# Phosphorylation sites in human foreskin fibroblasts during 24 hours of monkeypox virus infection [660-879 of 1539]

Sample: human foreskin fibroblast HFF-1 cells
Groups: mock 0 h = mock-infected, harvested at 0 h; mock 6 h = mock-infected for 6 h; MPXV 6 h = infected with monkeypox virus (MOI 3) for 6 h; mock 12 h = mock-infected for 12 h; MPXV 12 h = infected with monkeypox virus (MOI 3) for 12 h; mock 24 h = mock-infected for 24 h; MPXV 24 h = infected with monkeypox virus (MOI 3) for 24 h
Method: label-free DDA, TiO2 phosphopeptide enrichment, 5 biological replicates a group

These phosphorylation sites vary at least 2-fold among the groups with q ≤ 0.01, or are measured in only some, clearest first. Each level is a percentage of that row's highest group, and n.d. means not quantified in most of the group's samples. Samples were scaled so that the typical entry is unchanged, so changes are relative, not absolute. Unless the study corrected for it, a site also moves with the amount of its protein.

gene,residue,protein_id,mock 0 h,mock 6 h,MPXV 6 h,mock 12 h,MPXV 12 h,mock 24 h,MPXV 24 h
RPS6KA4,S343,O75676,39,47,71,38,80,n.d.,100
ZBTB21,S714,Q9ULJ3,59,46,100,36,65,30,54
FN1,S2475,P02751,72,46,100,80,90,80,24
ACIN1,S710,Q9UKV3,56,39,83,42,81,35,100
AKAP12,S283,Q02952,40,36,51,n.d.,96,n.d.,100
ZC3H13,S831 and/or S837,Q5T200,98,82,100,63,37,51,35
DENND1A,S523,Q8TEH3,60,39,68,42,100,34,78
RHBDF1,S51,Q96CC6,40,62,69,40,100,42,37
CHAF1B,S429,Q13112,18,49,44,25,23,100,71
PRKD2,S197,Q9BZL6,52,30,95,25,100,22,55
IGFBP3,S201,P17936,100,46,35,37,25,30,n.d.
NES,S713,P48681,34,n.d.,39,n.d.,47,n.d.,100
MICALL1,S484 and/or S486,Q8N3F8,91,83,41,83,68,85,100
IRF2BP2,S175,Q7Z5L9,100,88,88,99,84,80,43
LARP6,S451,Q9BRS8,94,100,32,89,49,93,65
GAK,S826,O14976,n.d.,100,93,n.d.,62,84,42
ANLN,S792,Q9NQW6,n.d.,n.d.,40,26,n.d.,25,100
TNKS1BP1,S872,Q9C0C2,90,100,79,98,62,98,41
YAP1,S397,P46937,42,37,83,n.d.,100,n.d.,n.d.
KIDINS220,S1555,Q9ULH0,45,44,67,40,69,36,100
SLC2A13,S645,Q96QE2,38,44,52,51,47,59,100
BAG3,S289,O95817,100,94,46,80,58,81,78
PIEZO1,S1396,Q92508,38,32,42,31,45,33,100
PXN,S106,P49023,n.d.,n.d.,62,37,75,32,100
NUP98,S612,P52948,69,55,87,50,100,43,81
MAP1B,S1387,P46821,33,34,43,37,19,n.d.,100
SUFU,S346,Q9UMX1,62,44,100,48,91,58,41
NFKB1,S903 and/or S907,P19838,39,43,75,39,100,n.d.,n.d.
DENND4C,S1337,Q5VZ89,100,83,43,85,n.d.,57,31
C11orf96,S93,Q7Z7L8,100,71,66,62,58,46,43
TOP2B,S1552,Q02880,62,48,65,47,100,44,90
ZMYND8,T746,Q9ULU4,100,99,71,89,55,85,46
FAM234A,S21,Q9H0X4,43,43,37,62,46,100,59
AR,S96,P10275,66,46,27,54,n.d.,100,n.d.
LMOD1,S520,P29536,84,95,38,100,50,85,43
SLAIN2,S349,Q9P270,88,99,23,70,74,100,86
MAP1A,S1762,P78559,42,75,70,86,82,96,100
SSBP4,T355,Q9BWG4,40,82,52,92,72,100,63
ACIN1,S243,Q9UKV3,65,50,85,53,82,43,100
VIM,S419,P08670,26,30,44,40,41,33,100
MKI67,S357,P46013,39,57,90,73,99,65,100
IRS1,T446 and/or T453,P35568,84,86,45,81,47,100,n.d.
CEP170/CEP170P1,S1522,Q5SW79,51,50,42,86,79,100,65
SRSF9,S216,Q13242,100,92,63,79,80,75,45
PRRC2C,S1246,Q9Y520,100,98,94,62,24,34,32
MARCKS,S46,P29966,30,43,56,44,51,73,100
NOL8,S378 and/or T381,Q76FK4,100,84,57,80,60,75,41
ACTN4/ACTN2/ACTN3/…,S159,O43707,68,73,51,94,55,100,24
BAG3,T285,O95817,65,75,33,59,52,100,71
VIM,S39,P08670,37,50,100,n.d.,82,n.d.,55
BUD13,T123 and/or S126,Q9BRD0,67,n.d.,40,26,100,75,n.d.
CCDC82,S131,Q8N4S0,50,46,51,60,71,53,100
HMGA1,S44,P17096,32,36,34,46,52,n.d.,100
RACK1,S278,P63244,n.d.,n.d.,n.d.,n.d.,28,n.d.,100
SIPA1L1,S1270,O43166,43,52,46,65,65,50,100
PCDHGC3,S780 and/or S784,Q9UN70,74,71,49,84,96,100,40
PTPN13,S908,Q12923,96,96,50,100,29,94,28
INCENP,S306,Q9NQS7,36,100,57,75,51,73,n.d.
MYO10,S1883,Q9HD67,100,83,66,42,79,n.d.,52
TNKS1BP1,T239,Q9C0C2,29,34,62,31,100,28,90
ARHGEF40,T257,Q8TER5,98,100,40,79,n.d.,83,72
NMD3,T470,Q96D46,43,52,50,47,47,47,100
C2CD2L,T672,O14523,65,72,42,58,43,49,100
PKN1,S562,Q16512,42,67,67,94,72,100,84
PTPN12,S673,Q05209,46,39,51,42,56,37,100
TGFB1I1,S403,O43294,40,30,100,27,49,37,n.d.
AHNAK,S5448,Q09666,74,69,50,82,49,100,36
SRRM2,S1014,Q9UQ35,n.d.,n.d.,29,61,54,40,100
SPECC1L,S832,Q69YQ0,45,43,100,35,100,55,51
STMN1,S38,P16949,35,65,70,69,70,69,100
YBX1,S209,P67809,n.d.,n.d.,36,n.d.,64,n.d.,100
FOSL2,S230,P15408,39,52,68,47,69,45,100
RASA3,S827,Q14644,32,72,92,54,100,50,53
HNRNPH3,S298,P31942,n.d.,33,45,n.d.,79,43,100
SRRM2,S424,Q9UQ35,83,94,91,100,84,96,49
CCDC9,S202,Q9Y3X0,n.d.,43,n.d.,46,n.d.,42,100
DBNL,S275,Q9UJU6,85,94,24,76,43,74,100
LMO7,T1048,Q8WWI1,35,47,49,89,48,100,39
CAP2,S309,P40123,53,44,55,47,88,43,100
NUDC,T145,Q9Y266,35,34,47,34,47,45,100
TANC2,S238,Q9HCD6,28,78,29,88,n.d.,100,n.d.
PTPN14,S461,Q15678,66,84,n.d.,81,42,100,50
PHF2,S899,O75151,56,43,94,42,100,32,65
TP53BP1,T1214,Q12888,53,57,45,n.d.,91,100,27
PCM1,S386,Q15154,49,44,n.d.,31,n.d.,33,100
FAM53C,S234,Q9NYF3,100,70,54,50,33,49,n.d.
GYS1,S645,P13807,60,100,30,60,41,89,28
MLPH,S337,Q9BV36,39,n.d.,100,29,64,n.d.,n.d.
MATR3,S604,P43243,100,93,77,73,57,63,38
SRRM2,S404 and/or S408,Q9UQ35,33,60,32,54,97,100,61
PCDH18,S782,Q9HCL0,72,67,56,91,56,100,41
ADRM1,S211,Q16186,n.d.,n.d.,25,n.d.,n.d.,n.d.,100
ZC3H7B,S217,Q9UGR2,60,55,94,n.d.,100,n.d.,33
RB1,S249,P06400,57,62,100,56,60,45,38
CTNND1,S252,O60716,85,83,77,89,98,100,39
SSBP3,S347,Q9BWW4,44,46,39,46,100,55,30
ERCC5,S563,P28715,100,81,35,38,n.d.,33,n.d.
CCDC9,S386,Q9Y3X0,36,37,47,36,53,31,100
HELZ,S1614,P42694,100,84,84,80,85,24,35
ZC3H13,S1010,Q5T200,100,56,43,31,26,25,22
TGFB1I1,S137,O43294,71,68,100,64,98,43,90
SIPA1,S837,Q96FS4,n.d.,57,46,33,65,33,100
RASA3,S833,Q14644,28,100,80,55,87,45,77
EIF5B,S107,O60841,53,39,100,n.d.,88,n.d.,n.d.
TMPO,S351,P42166,42,81,100,87,56,96,57
PRRC2A,S761,P48634,46,48,83,43,100,49,91
IWS1,S363 and/or S365,Q96ST2,100,64,n.d.,51,52,35,22
PDCD4,S457,Q53EL6,49,42,100,40,83,52,87
TJP2,T445,Q9UDY2,70,63,30,74,61,100,44
IRF2BPL,S215,Q9H1B7,85,65,100,67,61,67,34
CD248,S746,Q9HCU0,n.d.,n.d.,100,36,64,25,n.d.
DCP1A,T531,Q9NPI6,84,99,38,100,48,66,56
WWTR1,S62,Q9GZV5,100,31,84,41,27,n.d.,n.d.
CTNND1,S288,O60716,100,100,31,86,20,48,n.d.
ERCC5,S382,P28715,26,39,50,n.d.,38,100,56
CTTNBP2NL,S563,Q9P2B4,56,37,100,46,85,n.d.,58
TJP2,S424 and/or S431,Q9UDY2,100,66,60,53,43,35,n.d.
DENND2B,S515,P78524,n.d.,n.d.,100,n.d.,88,n.d.,42
ZC3H18,S534,Q86VM9,42,46,53,47,65,48,100
TP53BP1,S1219,Q12888,62,67,57,71,100,98,31
BCL9L,S954,Q86UU0,77,62,100,41,57,35,n.d.
RSF1,T1305,Q96T23,59,50,36,48,47,52,100
SRRM2,S1329,Q9UQ35,91,63,94,100,76,86,22
PNN,S381,Q9H307,51,45,37,54,41,52,100
URI1,S372,O94763,n.d.,n.d.,100,25,n.d.,n.d.,n.d.
NCOA5,S381,Q9HCD5,100,71,56,56,n.d.,58,33
WASHC2A/WASHC2C,S333,Q641Q2,100,74,70,51,45,59,20
FRS2,S327,Q8WU20,40,64,82,n.d.,100,n.d.,n.d.
BAIAP2L1,S354,Q9UHR4,n.d.,n.d.,n.d.,n.d.,29,n.d.,100
LMOD1,S555,P29536,71,77,45,81,43,100,59
PXN,S137,P49023,39,45,82,27,n.d.,33,100
PKP4,S273,Q99569,67,79,48,90,66,100,46
CCNYL1,S105,Q8N7R7,100,58,34,72,74,40,n.d.
SCARF2,S856,Q96GP6,56,35,81,n.d.,100,n.d.,n.d.
CDKN1A,S130,P38936,46,55,72,49,100,59,67
MED1,T1215,Q15648,68,100,75,97,72,68,37
BPTF,S2465,Q12830,69,90,81,94,93,100,40
OSBPL11,S181,Q9BXB4,100,91,42,93,69,81,80
STIM2,S523,Q9P246,57,55,85,46,98,39,100
MARCKS,S170,P29966,51,63,35,58,36,100,44
CD44,S697,P16070,n.d.,n.d.,65,n.d.,100,32,n.d.
ABLIM3,S277,O94929,55,58,100,51,92,48,39
RAB11FIP5,S176,Q9BXF6,46,50,50,64,47,100,36
SRRM2,S1552,Q9UQ35,62,85,65,84,47,100,31
BRAF,S151,P15056,30,80,62,48,72,50,100
MAPK12,T183 and/or Y185,P53778,49,37,42,n.d.,n.d.,n.d.,100
IRF2BPL,S334,Q9H1B7,66,62,100,65,83,62,25
EIF4EBP2,T70,Q13542,98,70,81,73,100,47,99
ATXN1L,S289,P0C7T5,31,47,76,n.d.,100,52,n.d.
AKAP13,S1929,Q12802,100,94,47,94,55,94,55
TSC22D4,S279,Q9Y3Q8,83,63,90,53,97,48,100
ERCC6L,S1069,Q2NKX8,70,62,70,100,95,87,32
JUN,S63,P05412,40,49,99,47,100,40,64
ASAP1,S1027,Q9ULH1,34,44,39,45,53,48,100
STAU2,T488 and/or S492,Q9NUL3,32,63,88,48,84,44,100
LMNA,T424,P02545,100,57,54,n.d.,39,n.d.,n.d.
PPP1R9B,S100,Q96SB3,59,37,100,40,76,n.d.,59
AHNAK,S5857,Q09666,96,100,71,89,48,96,41
PRRC2C,S1248,Q9Y520,76,100,82,75,31,38,25
TJP2,S430,Q9UDY2,100,66,60,57,43,35,n.d.
PDLIM4,S112,P50479,100,85,88,80,68,70,43
CRYBG3,S457,Q68DQ2,47,52,73,52,72,44,100
SRRM2,S871,Q9UQ35,42,51,59,51,61,64,100
MAP4K4,S639,O95819,100,90,82,87,59,84,48
SUFU,S342,Q9UMX1,66,51,100,55,96,62,43
ECT2,S367 and/or S370,Q9H8V3,n.d.,n.d.,71,n.d.,63,34,100
PHLDB1,S563,Q86UU1,68,51,100,55,91,43,57
MDFIC,S143,Q9P1T7,100,89,74,75,64,61,35
ZMYND8,S756,Q9ULU4,100,100,71,n.d.,55,85,45
HIRIP3,S305,Q9BW71,100,73,62,51,29,41,n.d.
GLI2,S831,P10070,35,n.d.,90,n.d.,100,n.d.,n.d.
LARP7,S299,Q4G0J3,34,38,54,45,62,n.d.,100
NUDC,S139,Q9Y266,35,24,34,36,45,54,100
ZC3H7B,T224,Q9UGR2,60,55,88,n.d.,100,n.d.,33
SRSF10,S129,O75494,100,61,55,39,59,40,30
MTDH,S251,Q86UE4,n.d.,n.d.,38,n.d.,100,n.d.,52
HDAC1,S393,Q13547,100,27,53,31,n.d.,20,n.d.
SEC61B,S13,P60468,36,87,59,88,65,62,100
EIF4B,T420,P23588,100,53,75,39,79,32,84
EPB41L1,S546 and/or T550,Q9H4G0,42,54,45,81,49,100,67
ADD3,S42,Q9UEY8,48,72,n.d.,39,54,86,100
FGD4,S702,Q96M96,n.d.,n.d.,44,n.d.,100,24,n.d.
ESS2,S391 and/or S395,Q96DF8,67,77,89,44,84,45,100
TRIOBP,S1955,Q9H2D6,87,97,40,97,56,100,76
TP53BP2,S480,Q13625,62,55,49,60,58,75,100
LMO7,S1563,Q8WWI1,47,57,93,40,100,41,55
HNRNPL,S185,P14866,n.d.,n.d.,36,n.d.,36,n.d.,100
ALDOA,S46,P04075,100,73,71,54,76,35,51
PTPN23,S1123,Q9H3S7,43,47,69,58,64,57,100
INCENP,S312,Q9NQS7,32,69,89,100,56,68,n.d.
ACLY,S455,P53396,43,45,65,40,81,49,100
TGFB1I1,S141,O43294,37,41,78,45,79,43,100
AKAP13,S1932,Q12802,100,95,48,96,50,92,57
AHNAK,S5854,Q09666,95,100,72,89,48,94,41
AHNAK,S5780,Q09666,43,43,66,30,100,30,47
MCM4,S120,P33991,44,93,77,100,39,100,n.d.
MAP4,S825,P27816,45,68,55,71,46,90,100
BRD1,S1055,O95696,100,81,65,38,n.d.,25,n.d.
BCLAF1,S268,Q9NYF8,100,77,81,83,88,72,30
SIPA1L1,S255,O43166,100,100,51,89,47,97,42
TMSB10,S41,P63313,44,n.d.,41,n.d.,n.d.,n.d.,100
TTC28,S2104 and/or S2108,Q96AY4,42,35,35,45,60,42,100
ARHGAP1,S49,Q07960,36,31,36,n.d.,45,n.d.,100
ERBIN,S857,Q96RT1,n.d.,33,41,27,44,35,100
ZC3H18,S532,Q86VM9,43,45,55,46,69,45,100
AHNAK2,T298,Q8IVF2,51,69,48,70,42,100,47
PHLDB1,S578,Q86UU1,70,43,100,58,n.d.,26,n.d.
PTPN14,S465,Q15678,87,78,39,100,35,87,51
WIZ,S1017,O95785,65,76,100,60,72,52,42
SRRM2,S472 and/or S474 and/or T476,Q9UQ35,49,100,67,89,40,32,55
USP24,S1299,Q9UPU5,38,43,48,50,63,52,100
NEDD1,S516,Q8NHV4,46,55,52,83,65,100,71
ABLIM3,S282,O94929,43,41,73,34,100,40,42
LMNA,T416,P02545,26,n.d.,n.d.,100,n.d.,n.d.,n.d.
ULK1,S450,O75385,67,n.d.,45,31,39,n.d.,100
SH3PXD2A,S724 and/or T731,Q5TCZ1,94,93,37,100,54,97,68
HNRNPA1,S4,P09651,44,52,30,55,67,100,92
LAYN,S299,Q6UX15,40,40,98,55,100,80,41
TBX2,S653 and/or S657,Q13207,100,61,58,78,36,42,n.d.
CHERP,T819,Q8IWX8,100,93,52,54,33,58,n.d.